Positive-ion lipid profiles of kidney, retina and sciatic nerve from diabetic db/db and control db/m mice [1-136 of 272]

This study looked at the tissues that suffer microvascular complications in diabetes. Kidney, retina and sciatic nerve were collected from db/db mice, which are leptin-receptor deficient and develop obesity and type 2 diabetes, and from lean db/m heterozygous controls. Reversed-phase LC-MS in positive ion mode captured glycerolipids, sphingomyelins and phospholipids.

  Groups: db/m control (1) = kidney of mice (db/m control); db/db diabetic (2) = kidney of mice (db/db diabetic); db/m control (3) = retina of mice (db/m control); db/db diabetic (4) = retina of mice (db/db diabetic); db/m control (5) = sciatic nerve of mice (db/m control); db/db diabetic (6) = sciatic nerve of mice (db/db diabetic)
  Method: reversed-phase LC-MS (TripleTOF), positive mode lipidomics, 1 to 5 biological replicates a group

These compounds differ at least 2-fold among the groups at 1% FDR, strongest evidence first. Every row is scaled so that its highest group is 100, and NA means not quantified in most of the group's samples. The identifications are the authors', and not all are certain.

TG 53:1: db/m control (1) = <1, db/db diabetic (2) = 1, db/m control (3) = 1, db/db diabetic (4) = 2, db/m control (5) = 70, db/db diabetic (6) = 100; PS 44:12: db/m control (1) = <1, db/db diabetic (2) = <1, db/m control (3) = 100, db/db diabetic (4) = 73, db/m control (5) = 2, db/db diabetic (6) = 3; PC 42:1: db/m control (1) = <1, db/db diabetic (2) = <1, db/m control (3) = <1, db/db diabetic (4) = <1, db/m control (5) = 84, db/db diabetic (6) = 100; PC 40:1: db/m control (1) = <1, db/db diabetic (2) = <1, db/m control (3) = <1, db/db diabetic (4) = <1, db/m control (5) = 84, db/db diabetic (6) = 100; PE P-36:1: db/m control (1) = <1, db/db diabetic (2) = <1, db/m control (3) = 3, db/db diabetic (4) = 2, db/m control (5) = 87, db/db diabetic (6) = 100; TG 52:5: db/m control (1) = <1, db/db diabetic (2) = <1, db/m control (3) = <1, db/db diabetic (4) = <1, db/m control (5) = 81, db/db diabetic (6) = 100; PC 41:1: db/m control (1) = <1, db/db diabetic (2) = <1, db/m control (3) = <1, db/db diabetic (4) = <1, db/m control (5) = 78, db/db diabetic (6) = 100; LPC 24:0: db/m control (1) = 2, db/db diabetic (2) = <1, db/m control (3) = <1, db/db diabetic (4) = <1, db/m control (5) = 85, db/db diabetic (6) = 100; PC 44:12: db/m control (1) = 2, db/db diabetic (2) = 1, db/m control (3) = 100, db/db diabetic (4) = 93, db/m control (5) = <1, db/db diabetic (6) = <1.
TG 50:4: db/m control (1) = <1, db/db diabetic (2) = <1, db/m control (3) = <1, db/db diabetic (4) = <1, db/m control (5) = 100, db/db diabetic (6) = 86; TG 50:5: db/m control (1) = <1, db/db diabetic (2) = <1, db/m control (3) = <1, db/db diabetic (4) = <1, db/m control (5) = 100, db/db diabetic (6) = 68; TG 48:3: db/m control (1) = <1, db/db diabetic (2) = <1, db/m control (3) = <1, db/db diabetic (4) = <1, db/m control (5) = 100, db/db diabetic (6) = 65; TG 53:2: db/m control (1) = 2, db/db diabetic (2) = <1, db/m control (3) = <1, db/db diabetic (4) = <1, db/m control (5) = 80, db/db diabetic (6) = 100; TG 54:2: db/m control (1) = 2, db/db diabetic (2) = <1, db/m control (3) = <1, db/db diabetic (4) = <1, db/m control (5) = 54, db/db diabetic (6) = 100; PE 44:12: db/m control (1) = <1, db/db diabetic (2) = <1, db/m control (3) = 100, db/db diabetic (4) = 87, db/m control (5) = 1, db/db diabetic (6) = 2; PC 42:2: db/m control (1) = <1, db/db diabetic (2) = <1, db/m control (3) = <1, db/db diabetic (4) = <1, db/m control (5) = 90, db/db diabetic (6) = 100; PE P-36:2: db/m control (1) = <1, db/db diabetic (2) = <1, db/m control (3) = 1, db/db diabetic (4) = 2, db/m control (5) = 94, db/db diabetic (6) = 100; TG 55:3: db/m control (1) = 1, db/db diabetic (2) = 1, db/m control (3) = <1, db/db diabetic (4) = <1, db/m control (5) = 100, db/db diabetic (6) = 65.
TG 56:3: db/m control (1) = 2, db/db diabetic (2) = <1, db/m control (3) = <1, db/db diabetic (4) = <1, db/m control (5) = 99, db/db diabetic (6) = 100; TG 46:3: db/m control (1) = <1, db/db diabetic (2) = <1, db/m control (3) = <1, db/db diabetic (4) = <1, db/m control (5) = 100, db/db diabetic (6) = 67; TG 56:2: db/m control (1) = 1, db/db diabetic (2) = <1, db/m control (3) = <1, db/db diabetic (4) = <1, db/m control (5) = 54, db/db diabetic (6) = 100; LPC 22:0: db/m control (1) = 3, db/db diabetic (2) = 2, db/m control (3) = <1, db/db diabetic (4) = <1, db/m control (5) = 83, db/db diabetic (6) = 100; TG 54:1: db/m control (1) = 2, db/db diabetic (2) = <1, db/m control (3) = 1, db/db diabetic (4) = <1, db/m control (5) = 29, db/db diabetic (6) = 100; TG 52:6: db/m control (1) = 2, db/db diabetic (2) = <1, db/m control (3) = <1, db/db diabetic (4) = <1, db/m control (5) = 88, db/db diabetic (6) = 100; TG 50:3: db/m control (1) = 3, db/db diabetic (2) = <1, db/m control (3) = 1, db/db diabetic (4) = <1, db/m control (5) = 69, db/db diabetic (6) = 100; TG 53:3: db/m control (1) = 3, db/db diabetic (2) = 2, db/m control (3) = 1, db/db diabetic (4) = 1, db/m control (5) = 100, db/db diabetic (6) = 91; PS 44:10: db/m control (1) = <1, db/db diabetic (2) = <1, db/m control (3) = 100, db/db diabetic (4) = 82, db/m control (5) = 23, db/db diabetic (6) = 25.
TG 52:4: db/m control (1) = 4, db/db diabetic (2) = 2, db/m control (3) = <1, db/db diabetic (4) = <1, db/m control (5) = 66, db/db diabetic (6) = 100; TG 54:5: db/m control (1) = 3, db/db diabetic (2) = 2, db/m control (3) = 1, db/db diabetic (4) = 1, db/m control (5) = 72, db/db diabetic (6) = 100; PC 44:4: db/m control (1) = 2, db/db diabetic (2) = 3, db/m control (3) = 2, db/db diabetic (4) = 1, db/m control (5) = 68, db/db diabetic (6) = 100; PC 38:1: db/m control (1) = 2, db/db diabetic (2) = 1, db/m control (3) = 15, db/db diabetic (4) = 10, db/m control (5) = 79, db/db diabetic (6) = 100; TG 54:4: db/m control (1) = 5, db/db diabetic (2) = 3, db/m control (3) = 2, db/db diabetic (4) = 1, db/m control (5) = 90, db/db diabetic (6) = 100; TG 52:1: db/m control (1) = 3, db/db diabetic (2) = 2, db/m control (3) = 3, db/db diabetic (4) = 3, db/m control (5) = 42, db/db diabetic (6) = 100; TG 46:2: db/m control (1) = 1, db/db diabetic (2) = <1, db/m control (3) = 1, db/db diabetic (4) = 2, db/m control (5) = 100, db/db diabetic (6) = 58; PS 36:2: db/m control (1) = 2, db/db diabetic (2) = 2, db/m control (3) = 4, db/db diabetic (4) = 4, db/m control (5) = 91, db/db diabetic (6) = 100; TG 49:4: db/m control (1) = <1, db/db diabetic (2) = <1, db/m control (3) = <1, db/db diabetic (4) = 1, db/m control (5) = 100, db/db diabetic (6) = 56.
PS 44:11: db/m control (1) = <1, db/db diabetic (2) = <1, db/m control (3) = 100, db/db diabetic (4) = 68, db/m control (5) = 6, db/db diabetic (6) = 9; TG 53:4: db/m control (1) = 3, db/db diabetic (2) = 2, db/m control (3) = 1, db/db diabetic (4) = 1, db/m control (5) = 73, db/db diabetic (6) = 100; TG 58:3: db/m control (1) = 2, db/db diabetic (2) = 1, db/m control (3) = 1, db/db diabetic (4) = <1, db/m control (5) = 74, db/db diabetic (6) = 100; TG 52:7: db/m control (1) = 3, db/db diabetic (2) = 1, db/m control (3) = <1, db/db diabetic (4) = <1, db/m control (5) = 100, db/db diabetic (6) = 62; TG 54:3: db/m control (1) = 4, db/db diabetic (2) = 2, db/m control (3) = 2, db/db diabetic (4) = 2, db/m control (5) = 77, db/db diabetic (6) = 100; TG 40:1: db/m control (1) = 2, db/db diabetic (2) = <1, db/m control (3) = <1, db/db diabetic (4) = <1, db/m control (5) = 100, db/db diabetic (6) = 26; LPC 24:1: db/m control (1) = 4, db/db diabetic (2) = 2, db/m control (3) = <1, db/db diabetic (4) = 1, db/m control (5) = 100, db/db diabetic (6) = 85; PC 43:1: db/m control (1) = <1, db/db diabetic (2) = <1, db/m control (3) = <1, db/db diabetic (4) = <1, db/m control (5) = 94, db/db diabetic (6) = 100; PE 42:8: db/m control (1) = <1, db/db diabetic (2) = 4, db/m control (3) = 100, db/db diabetic (4) = 100, db/m control (5) = 23, db/db diabetic (6) = 32.
TG 48:2: db/m control (1) = 4, db/db diabetic (2) = 1, db/m control (3) = 2, db/db diabetic (4) = 3, db/m control (5) = 100, db/db diabetic (6) = 93; TG 54:7: db/m control (1) = 3, db/db diabetic (2) = 2, db/m control (3) = 2, db/db diabetic (4) = 1, db/m control (5) = 75, db/db diabetic (6) = 100; TG 60:3: db/m control (1) = 1, db/db diabetic (2) = <1, db/m control (3) = <1, db/db diabetic (4) = 1, db/m control (5) = 72, db/db diabetic (6) = 100; TG 44:2: db/m control (1) = <1, db/db diabetic (2) = <1, db/m control (3) = 1, db/db diabetic (4) = 2, db/m control (5) = 100, db/db diabetic (6) = 59; PE 40:6: db/m control (1) = 7, db/db diabetic (2) = 4, db/m control (3) = 100, db/db diabetic (4) = 73, db/m control (5) = 4, db/db diabetic (6) = 3; PE P-32:1: db/m control (1) = 2, db/db diabetic (2) = 1, db/m control (3) = 5, db/db diabetic (4) = 8, db/m control (5) = 100, db/db diabetic (6) = 90; SM 42:2: db/m control (1) = 21, db/db diabetic (2) = 22, db/m control (3) = 3, db/db diabetic (4) = 4, db/m control (5) = 91, db/db diabetic (6) = 100; TG 51:3: db/m control (1) = 4, db/db diabetic (2) = 2, db/m control (3) = 2, db/db diabetic (4) = 3, db/m control (5) = 96, db/db diabetic (6) = 100; TG 54:6: db/m control (1) = 3, db/db diabetic (2) = 2, db/m control (3) = 4, db/db diabetic (4) = 2, db/m control (5) = 69, db/db diabetic (6) = 100.
PE P-38:1: db/m control (1) = 1, db/db diabetic (2) = 2, db/m control (3) = 12, db/db diabetic (4) = 10, db/m control (5) = 100, db/db diabetic (6) = 74; PE 36:1: db/m control (1) = 3, db/db diabetic (2) = 4, db/m control (3) = 53, db/db diabetic (4) = 38, db/m control (5) = 96, db/db diabetic (6) = 100; LPE 18:1: db/m control (1) = 7, db/db diabetic (2) = 8, db/m control (3) = 3, db/db diabetic (4) = 2, db/m control (5) = 100, db/db diabetic (6) = 68; TG 42:1: db/m control (1) = <1, db/db diabetic (2) = <1, db/m control (3) = 3, db/db diabetic (4) = 3, db/m control (5) = 100, db/db diabetic (6) = 27; SM 43:2: db/m control (1) = 23, db/db diabetic (2) = 16, db/m control (3) = <1, db/db diabetic (4) = <1, db/m control (5) = 89, db/db diabetic (6) = 100; PS 40:1: db/m control (1) = 2, db/db diabetic (2) = 1, db/m control (3) = 5, db/db diabetic (4) = 3, db/m control (5) = 66, db/db diabetic (6) = 100; TG 49:3: db/m control (1) = 3, db/db diabetic (2) = 1, db/m control (3) = 3, db/db diabetic (4) = 5, db/m control (5) = 100, db/db diabetic (6) = 76; TG 56:4: db/m control (1) = 4, db/db diabetic (2) = 3, db/m control (3) = 4, db/db diabetic (4) = 3, db/m control (5) = 100, db/db diabetic (6) = 96; TG 51:2: db/m control (1) = 5, db/db diabetic (2) = 3, db/m control (3) = 3, db/db diabetic (4) = 4, db/m control (5) = 95, db/db diabetic (6) = 100.
TG 58:2: db/m control (1) = 1, db/db diabetic (2) = 1, db/m control (3) = 1, db/db diabetic (4) = 1, db/m control (5) = 70, db/db diabetic (6) = 100; TG 54:8: db/m control (1) = 4, db/db diabetic (2) = 2, db/m control (3) = 2, db/db diabetic (4) = 1, db/m control (5) = 100, db/db diabetic (6) = 64; TG 57:2: db/m control (1) = 2, db/db diabetic (2) = <1, db/m control (3) = 2, db/db diabetic (4) = 3, db/m control (5) = 97, db/db diabetic (6) = 100; TG 51:1: db/m control (1) = 4, db/db diabetic (2) = 3, db/m control (3) = 4, db/db diabetic (4) = 4, db/m control (5) = 59, db/db diabetic (6) = 100; LPC 26:1: db/m control (1) = 3, db/db diabetic (2) = 4, db/m control (3) = 2, db/db diabetic (4) = <1, db/m control (5) = 80, db/db diabetic (6) = 100; TG 58:4: db/m control (1) = 2, db/db diabetic (2) = 2, db/m control (3) = 2, db/db diabetic (4) = 2, db/m control (5) = 74, db/db diabetic (6) = 100; TG 52:2: db/m control (1) = 8, db/db diabetic (2) = 4, db/m control (3) = 4, db/db diabetic (4) = 3, db/m control (5) = 71, db/db diabetic (6) = 100; SM 43:1: db/m control (1) = 34, db/db diabetic (2) = 20, db/m control (3) = 4, db/db diabetic (4) = 2, db/m control (5) = 79, db/db diabetic (6) = 100; PE 40:2: db/m control (1) = 2, db/db diabetic (2) = 2, db/m control (3) = 4, db/db diabetic (4) = 4, db/m control (5) = 87, db/db diabetic (6) = 100.
TG 54:0: db/m control (1) = 1, db/db diabetic (2) = 2, db/m control (3) = 10, db/db diabetic (4) = 7, db/m control (5) = 32, db/db diabetic (6) = 100; TG 52:3: db/m control (1) = 9, db/db diabetic (2) = 5, db/m control (3) = 3, db/db diabetic (4) = 2, db/m control (5) = 70, db/db diabetic (6) = 100; PE 34:1 or PC 31:1: db/m control (1) = 4, db/db diabetic (2) = 6, db/m control (3) = 33, db/db diabetic (4) = 26, db/m control (5) = 94, db/db diabetic (6) = 100; TG 51:4: db/m control (1) = 2, db/db diabetic (2) = 1, db/m control (3) = 1, db/db diabetic (4) = 2, db/m control (5) = 86, db/db diabetic (6) = 100; TG 53:5: db/m control (1) = 3, db/db diabetic (2) = 3, db/m control (3) = 3, db/db diabetic (4) = 1, db/m control (5) = 70, db/db diabetic (6) = 100; DG 42:1: db/m control (1) = 2, db/db diabetic (2) = 3, db/m control (3) = 2, db/db diabetic (4) = 2, db/m control (5) = 63, db/db diabetic (6) = 100; PC 36:0: db/m control (1) = 4, db/db diabetic (2) = 6, db/m control (3) = 100, db/db diabetic (4) = 71, db/m control (5) = 25, db/db diabetic (6) = 33; LPC 22:1: db/m control (1) = 8, db/db diabetic (2) = 8, db/m control (3) = 1, db/db diabetic (4) = 3, db/m control (5) = 100, db/db diabetic (6) = 83; TG 60:4: db/m control (1) = 2, db/db diabetic (2) = 2, db/m control (3) = <1, db/db diabetic (4) = <1, db/m control (5) = 74, db/db diabetic (6) = 100.
LPC 23:0: db/m control (1) = 3, db/db diabetic (2) = 1, db/m control (3) = 5, db/db diabetic (4) = 3, db/m control (5) = 80, db/db diabetic (6) = 100; TG 50:2: db/m control (1) = 10, db/db diabetic (2) = 5, db/m control (3) = 4, db/db diabetic (4) = 3, db/m control (5) = 75, db/db diabetic (6) = 100; PC 46:1: db/m control (1) = 2, db/db diabetic (2) = 1, db/m control (3) = 5, db/db diabetic (4) = 1, db/m control (5) = 86, db/db diabetic (6) = 100; SM 36:2: db/m control (1) = 5, db/db diabetic (2) = 5, db/m control (3) = 99, db/db diabetic (4) = 100, db/m control (5) = 96, db/db diabetic (6) = 99; PE P-40:4: db/m control (1) = 3, db/db diabetic (2) = 4, db/m control (3) = 100, db/db diabetic (4) = 88, db/m control (5) = 37, db/db diabetic (6) = 42; LPC 25:0: db/m control (1) = <1, db/db diabetic (2) = <1, db/m control (3) = 1, db/db diabetic (4) = 2, db/m control (5) = 88, db/db diabetic (6) = 100; LPE 24:0: db/m control (1) = 3, db/db diabetic (2) = 1, db/m control (3) = 2, db/db diabetic (4) = 4, db/m control (5) = 75, db/db diabetic (6) = 100; TG 56:1: db/m control (1) = 1, db/db diabetic (2) = 2, db/m control (3) = 2, db/db diabetic (4) = 3, db/m control (5) = 43, db/db diabetic (6) = 100; TG 44:1: db/m control (1) = 2, db/db diabetic (2) = 1, db/m control (3) = 5, db/db diabetic (4) = 7, db/m control (5) = 100, db/db diabetic (6) = 60.
LPC 26:0: db/m control (1) = 1, db/db diabetic (2) = 2, db/m control (3) = 5, db/db diabetic (4) = 2, db/m control (5) = 100, db/db diabetic (6) = 100; PE P-34:0: db/m control (1) = 5, db/db diabetic (2) = 6, db/m control (3) = 100, db/db diabetic (4) = 74, db/m control (5) = 73, db/db diabetic (6) = 69; TG 51:5: db/m control (1) = 4, db/db diabetic (2) = <1, db/m control (3) = 2, db/db diabetic (4) = 2, db/m control (5) = 85, db/db diabetic (6) = 100; TG 55:2: db/m control (1) = <1, db/db diabetic (2) = 2, db/m control (3) = <1, db/db diabetic (4) = <1, db/m control (5) = 100, db/db diabetic (6) = 99; SM 44:2: db/m control (1) = 10, db/db diabetic (2) = 7, db/m control (3) = 2, db/db diabetic (4) = 4, db/m control (5) = 95, db/db diabetic (6) = 100; SM 44:1: db/m control (1) = 33, db/db diabetic (2) = 24, db/m control (3) = 1, db/db diabetic (4) = 2, db/m control (5) = 83, db/db diabetic (6) = 100; DG 36:2: db/m control (1) = 6, db/db diabetic (2) = 10, db/m control (3) = 4, db/db diabetic (4) = 6, db/m control (5) = 66, db/db diabetic (6) = 100; PE 36:2: db/m control (1) = 6, db/db diabetic (2) = 6, db/m control (3) = 6, db/db diabetic (4) = 8, db/m control (5) = 97, db/db diabetic (6) = 100; PC 32:0: db/m control (1) = 6, db/db diabetic (2) = 9, db/m control (3) = 100, db/db diabetic (4) = 71, db/m control (5) = 18, db/db diabetic (6) = 20.
PC 38:0: db/m control (1) = 4, db/db diabetic (2) = 4, db/m control (3) = 19, db/db diabetic (4) = 11, db/m control (5) = 72, db/db diabetic (6) = 100; TG 52:0: db/m control (1) = 5, db/db diabetic (2) = 2, db/m control (3) = 12, db/db diabetic (4) = 7, db/m control (5) = 40, db/db diabetic (6) = 100; TG 56:9: db/m control (1) = 8, db/db diabetic (2) = 7, db/m control (3) = 2, db/db diabetic (4) = 2, db/m control (5) = 100, db/db diabetic (6) = 50; TG 51:6: db/m control (1) = 5, db/db diabetic (2) = 2, db/m control (3) = 9, db/db diabetic (4) = 6, db/m control (5) = 100, db/db diabetic (6) = 76; PS 40:4: db/m control (1) = 1, db/db diabetic (2) = 1, db/m control (3) = 100, db/db diabetic (4) = 61, db/m control (5) = 26, db/db diabetic (6) = 33; PE 38:1: db/m control (1) = 3, db/db diabetic (2) = 4, db/m control (3) = 44, db/db diabetic (4) = 24, db/m control (5) = 68, db/db diabetic (6) = 100; PC 35:6 or PE 38:6: db/m control (1) = 12, db/db diabetic (2) = 10, db/m control (3) = 100, db/db diabetic (4) = 66, db/m control (5) = 9, db/db diabetic (6) = 11; PE P-42:5: db/m control (1) = 2, db/db diabetic (2) = 2, db/m control (3) = 100, db/db diabetic (4) = 73, db/m control (5) = 36, db/db diabetic (6) = 41; DG 42:2: db/m control (1) = 5, db/db diabetic (2) = 9, db/m control (3) = 2, db/db diabetic (4) = 2, db/m control (5) = 60, db/db diabetic (6) = 100.
PE P-40:6: db/m control (1) = 14, db/db diabetic (2) = 16, db/m control (3) = 100, db/db diabetic (4) = 80, db/m control (5) = 7, db/db diabetic (6) = 16; TG 59:3: db/m control (1) = 1, db/db diabetic (2) = <1, db/m control (3) = 3, db/db diabetic (4) = 1, db/m control (5) = 83, db/db diabetic (6) = 100; PC 24:6: db/m control (1) = <1, db/db diabetic (2) = 2, db/m control (3) = 100, db/db diabetic (4) = 16, db/m control (5) = <1, db/db diabetic (6) = 1; PE P-34:2: db/m control (1) = 6, db/db diabetic (2) = 6, db/m control (3) = 13, db/db diabetic (4) = 12, db/m control (5) = 84, db/db diabetic (6) = 100; TG 48:1: db/m control (1) = 10, db/db diabetic (2) = 4, db/m control (3) = 6, db/db diabetic (4) = 7, db/m control (5) = 84, db/db diabetic (6) = 100; PE 32:1: db/m control (1) = 6, db/db diabetic (2) = 4, db/m control (3) = 25, db/db diabetic (4) = 33, db/m control (5) = 90, db/db diabetic (6) = 100; PC 32:1: db/m control (1) = 4, db/db diabetic (2) = 1, db/m control (3) = 37, db/db diabetic (4) = 33, db/m control (5) = 70, db/db diabetic (6) = 100; TG 46:1: db/m control (1) = 5, db/db diabetic (2) = 3, db/m control (3) = 7, db/db diabetic (4) = 11, db/m control (5) = 100, db/db diabetic (6) = 77; PE P-32:0: db/m control (1) = 8, db/db diabetic (2) = 3, db/m control (3) = 100, db/db diabetic (4) = 71, db/m control (5) = 45, db/db diabetic (6) = 42.
TG 50:1: db/m control (1) = 15, db/db diabetic (2) = 6, db/m control (3) = 8, db/db diabetic (4) = 7, db/m control (5) = 79, db/db diabetic (6) = 100; TG 55:4: db/m control (1) = 8, db/db diabetic (2) = 4, db/m control (3) = 3, db/db diabetic (4) = 2, db/m control (5) = 100, db/db diabetic (6) = 56; LPE 22:1: db/m control (1) = 3, db/db diabetic (2) = 1, db/m control (3) = 2, db/db diabetic (4) = 3, db/m control (5) = 100, db/db diabetic (6) = 58; PE 42:2: db/m control (1) = 19, db/db diabetic (2) = 22, db/m control (3) = 2, db/db diabetic (4) = <1, db/m control (5) = 83, db/db diabetic (6) = 100; PE 19:1: db/m control (1) = 4, db/db diabetic (2) = 3, db/m control (3) = 30, db/db diabetic (4) = 22, db/m control (5) = 99, db/db diabetic (6) = 100; SM 40:0: db/m control (1) = 8, db/db diabetic (2) = 25, db/m control (3) = 5, db/db diabetic (4) = 5, db/m control (5) = 77, db/db diabetic (6) = 100; TG 56:5: db/m control (1) = 7, db/db diabetic (2) = 7, db/m control (3) = 11, db/db diabetic (4) = 10, db/m control (5) = 87, db/db diabetic (6) = 100; PE P-33:1: db/m control (1) = 2, db/db diabetic (2) = 1, db/m control (3) = 11, db/db diabetic (4) = 6, db/m control (5) = 100, db/db diabetic (6) = 91; SM 43:0: db/m control (1) = 26, db/db diabetic (2) = 15, db/m control (3) = 5, db/db diabetic (4) = 2, db/m control (5) = 100, db/db diabetic (6) = 95.
LPC 21:0: db/m control (1) = 9, db/db diabetic (2) = 6, db/m control (3) = 3, db/db diabetic (4) = 2, db/m control (5) = 100, db/db diabetic (6) = 98; PE 40:4: db/m control (1) = 8, db/db diabetic (2) = 9, db/m control (3) = 100, db/db diabetic (4) = 82, db/m control (5) = 10, db/db diabetic (6) = 10; PE 40:5 or PC 37:5: db/m control (1) = 8, db/db diabetic (2) = 9, db/m control (3) = 100, db/db diabetic (4) = 62, db/m control (5) = 9, db/db diabetic (6) = 10; PE P-40:1: db/m control (1) = 20, db/db diabetic (2) = 23, db/m control (3) = 7, db/db diabetic (4) = 4, db/m control (5) = 100, db/db diabetic (6) = 70; TG 56:10: db/m control (1) = 10, db/db diabetic (2) = 9, db/m control (3) = 3, db/db diabetic (4) = 2, db/m control (5) = 100, db/db diabetic (6) = 47; PC 40:6: db/m control (1) = 7, db/db diabetic (2) = 3, db/m control (3) = 100, db/db diabetic (4) = 60, db/m control (5) = 1, db/db diabetic (6) = 2; PC 42:8: db/m control (1) = 5, db/db diabetic (2) = 7, db/m control (3) = 100, db/db diabetic (4) = 77, db/m control (5) = 9, db/db diabetic (6) = 10; PE P-40:5: db/m control (1) = 8, db/db diabetic (2) = 8, db/m control (3) = 100, db/db diabetic (4) = 72, db/m control (5) = 27, db/db diabetic (6) = 36; PC 33:2: db/m control (1) = 7, db/db diabetic (2) = 8, db/m control (3) = 40, db/db diabetic (4) = 38, db/m control (5) = 99, db/db diabetic (6) = 100.
DG 36:4: db/m control (1) = 7, db/db diabetic (2) = 11, db/m control (3) = 100, db/db diabetic (4) = 70, db/m control (5) = 22, db/db diabetic (6) = 23.

Triacylglycerols are concentrated in sciatic nerve and are close to the detection floor in kidney and retina. This most likely reflects the adipose tissue that surrounds and runs within the nerve, not the nerve fibres themselves. The nerve also carries very-long-chain saturated lysophosphatidylcholines such as LPC 22:0 and 24:0, while retina is set apart by di-docosahexaenoyl species such as PC 44:12 and PE 44:12.